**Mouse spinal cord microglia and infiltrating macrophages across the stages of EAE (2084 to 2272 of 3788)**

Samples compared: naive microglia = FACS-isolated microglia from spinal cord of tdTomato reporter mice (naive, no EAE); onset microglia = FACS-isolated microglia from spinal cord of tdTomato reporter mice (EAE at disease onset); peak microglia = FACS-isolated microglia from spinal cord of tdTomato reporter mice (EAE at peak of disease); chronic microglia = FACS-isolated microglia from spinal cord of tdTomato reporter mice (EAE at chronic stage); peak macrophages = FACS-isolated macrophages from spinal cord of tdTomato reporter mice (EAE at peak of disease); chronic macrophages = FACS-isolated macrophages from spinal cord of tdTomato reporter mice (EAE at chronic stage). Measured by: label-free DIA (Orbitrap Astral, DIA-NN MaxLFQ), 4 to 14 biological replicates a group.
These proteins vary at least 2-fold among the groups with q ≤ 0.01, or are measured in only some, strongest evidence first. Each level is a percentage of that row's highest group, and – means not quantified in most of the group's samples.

Gene	naive microglia	onset microglia	peak microglia	chronic microglia	peak macrophages	chronic macrophages
Nudt6	61	77	46	100	37	63
Mob3b	–	–	–	–	38	100
Rcl1	85	100	71	71	47	50
Xrcc4	67	100	50	59	39	37
Sf3b1	87	100	49	55	52	65
Qser1	25	27	100	55	57	–
Pithd1	98	100	52	53	33	38
Zwilch	–	–	100	24	81	47
Lemd3	86	100	45	49	53	54
Snrpg	92	100	48	58	32	62
Hdgf	99	100	51	75	41	45
Ncl	82	100	62	57	38	65
Ly75	–	29	–	–	100	71
Dhcr7	77	88	63	100	39	70
Slc15a3	24	45	90	59	100	62
Hmgn5	46	62	70	35	75	100
Stard10	43	–	38	34	92	100
Ipo13	87	100	73	81	45	57
Hnrnpll	80	100	48	64	56	66
Slc9a8	71	70	97	100	49	53
Lsr	–	–	23	–	100	77
Vash1	60	39	100	66	–	–
Hibch	74	74	93	100	82	48
Psat1	38	43	100	98	69	51
Stk4	39	38	48	47	100	60
Prelid1	39	43	75	48	100	60
Tor1aip2	58	67	100	72	57	48
Snw1	81	100	60	69	52	45
Slc6a1	100	82	73	68	20	20
Son	97	100	47	50	47	68
Glra1	67	99	100	74	25	–
Npc2	47	33	100	81	73	30
Metap2	52	49	89	51	100	74
Jak3	38	49	100	50	78	58
Igsf6	45	52	41	46	100	80
Nmt2	45	49	73	74	100	97
Pnn	84	100	37	39	43	60
Tbce	40	39	71	60	100	67
Pdcl3	39	38	89	49	100	55
Qtrt2	55	47	65	59	73	100
Apoa4	–	100	31	–	28	–
Znf276	78	100	42	52	50	41
Alyref	85	100	56	74	55	37
Chtop	64	99	80	86	100	37
Nfatc2	88	87	65	72	46	100
Cnnm3	69	50	65	62	82	100
Cfap20	83	100	46	67	39	71
Prxl2a	100	71	62	80	25	31
Ndufs8	69	62	100	94	66	46
Serpinf1	88	51	–	16	–	100
Arid4a	90	100	40	47	57	74
Dus3l	75	100	39	48	47	50
Kmt2c	100	93	42	55	43	50
Alg14	93	100	64	79	37	42
Slc18b1	100	76	–	30	–	–
Gls	51	48	52	57	86	100
Nhsl2	–	–	31	–	100	67
Naip2	43	45	85	77	100	59
Rpl9	56	62	59	48	65	100
Chpt1	95	100	50	58	37	45
Endod1	100	85	55	41	40	60
Cdk5rap2	100	94	54	54	45	43
Rnaseh2b	39	45	74	61	100	67
Ppm1e	100	74	60	57	21	–
Cant1	60	58	93	100	54	47
Top1	80	100	50	45	57	72
Ppa2	88	96	68	100	73	46
Camkk1	–	35	73	35	100	81
Abraxas1	87	100	43	49	51	54
Hirip3	54	47	100	39	75	84
Padi2	92	100	41	56	32	70
Slc12a7	43	42	100	52	75	58
Ptdss1	100	88	56	83	41	56
Exosc6	77	100	54	68	47	45
Lancl1	100	98	61	89	48	81
Rusc1	–	–	39	35	94	100
Wdr62	–	–	100	33	92	76
H1-6	–	–	57	100	30	–
Ythdc1	79	100	48	56	42	57
Tuba4a	100	94	62	54	35	65
H1-2	58	100	36	38	34	34
Nme2	36	37	79	87	100	52
Ptgfrn	31	35	49	61	100	76
Vps41	83	73	71	100	50	65
Erh	90	100	67	85	62	44
Slc28a2	–	–	35	28	100	96
Nit2	51	54	52	100	61	38
Zdhhc21	32	32	94	59	100	55
Ubn1	88	100	42	54	39	49
Rbck1	39	39	66	51	100	76
Kmt5a	41	65	64	35	100	56
Gnpda2	100	89	52	90	40	35
Erp44	43	41	100	85	96	51
Yeats4	76	100	72	95	61	43
Arhgap39	98	78	92	100	42	51
Pa2g4	53	49	92	60	100	92
Scoc	100	79	77	78	30	–
Itpr2	100	99	83	83	47	67
Map3k15	–	–	44	36	100	74
Hopx	–	–	34	–	100	82
Atp6v1g1	33	28	66	72	100	40
Fastkd2	52	54	85	100	48	56
Mblac2	100	84	46	85	40	59
Dek	87	100	44	49	39	67
Bub3	86	100	53	56	43	58
Epc1	87	100	26	36	26	66
Rpl39	34	44	100	82	95	33
Slc2a3	32	30	28	24	39	100
Rasgrp4	–	–	33	–	100	87
Cirbp	82	100	37	69	36	35
Nsrp1	94	100	47	48	32	76
Arl10	100	62	92	90	41	47
Stn1	88	100	61	72	46	63
Mettl3	100	99	41	53	48	54
Tdg	26	35	57	36	100	46
Mrpl38	36	36	100	73	84	36
Nup98	89	100	54	70	49	57
Ighg1	–	100	52	29	45	–
Cers5	42	43	69	42	100	89
Snrpe	93	100	56	54	35	62
Prmt3	64	50	63	49	70	100
Plekha1	51	51	48	55	91	100
Mprip	40	41	53	47	100	60
Rrm2	–	–	100	19	25	25
Pebp1	71	58	70	100	66	37
Ugcg	37	46	69	42	100	63
Top2b	83	100	49	50	57	68
U2surp	78	100	48	57	46	56
Sppl2a	52	41	93	56	100	60
Pdia6	44	43	87	59	100	61
Rgs3	41	34	73	63	100	93
Specc1	99	100	73	83	50	50
Cyp51a1	36	40	55	40	49	100
Relch	51	48	72	55	100	92
Mical3	48	77	41	40	55	100
Fam76b	81	100	52	64	52	45
Slc25a4	95	100	67	79	30	63
Memo1	91	100	71	69	53	46
Ino80	78	100	54	62	45	50
Agap3	64	55	50	44	95	100
Gtf3c2	75	100	44	62	43	50
Acp1	51	48	100	76	83	37
Gnptab	41	42	88	73	100	82
Dcaf5	81	100	56	47	53	54
Atf1	76	100	42	61	63	40
Dop1a	41	43	64	57	81	100
Mlycd	96	94	79	100	45	71
Hadh	93	100	80	96	44	53
Myh10	100	78	56	56	21	27
Tradd	30	26	59	41	100	46
Coa7	29	27	79	71	100	55
Arln	35	53	37	56	100	83
Mef2c	76	100	36	37	–	–
Nbn	80	100	51	60	41	63
S1pr2	–	–	34	28	86	100
Fam20c	–	23	33	34	100	47
Akap9	100	90	61	57	48	58
Eri1	36	35	61	41	100	70
Casp4	42	36	80	67	100	66
Samsn1	37	29	56	39	100	47
Rab13	50	41	35	38	80	100
Lgi2	–	–	100	63	26	–
Rrp1b	83	100	61	47	62	46
Rpa1	48	60	72	45	77	100
Me1	100	62	82	78	39	41
Gng12	51	46	59	100	90	32
Phlpp1	–	–	41	34	100	64
Acat1	85	74	90	100	70	48
Phldb1	44	38	43	38	100	72
Mtap	100	84	65	89	49	58
Flywch1	57	100	27	44	34	41
Mrps2	45	42	100	86	81	49
Fbh1	81	100	76	81	49	48
Dlg1	46	44	56	51	100	86
Prkch	63	53	49	48	63	100
Uchl5	35	36	68	62	100	45
Nckap1l	98	100	69	82	47	62
Mapk15	86	100	24	69	32	47
Pias1	90	100	43	59	52	62
Cndp2	72	73	74	100	62	40
Agfg1	37	31	43	36	100	42
Gtf2a1	81	100	60	73	40	51
Pcnp	90	100	52	67	68	40
Smap	99	100	57	54	32	79
LRWD1	96	100	57	42	61	86
Ube2v2	71	61	83	88	100	34
Vps13c	46	48	73	100	66	80
Prxl2b	69	67	62	100	49	45
Atg2b	45	48	69	57	100	73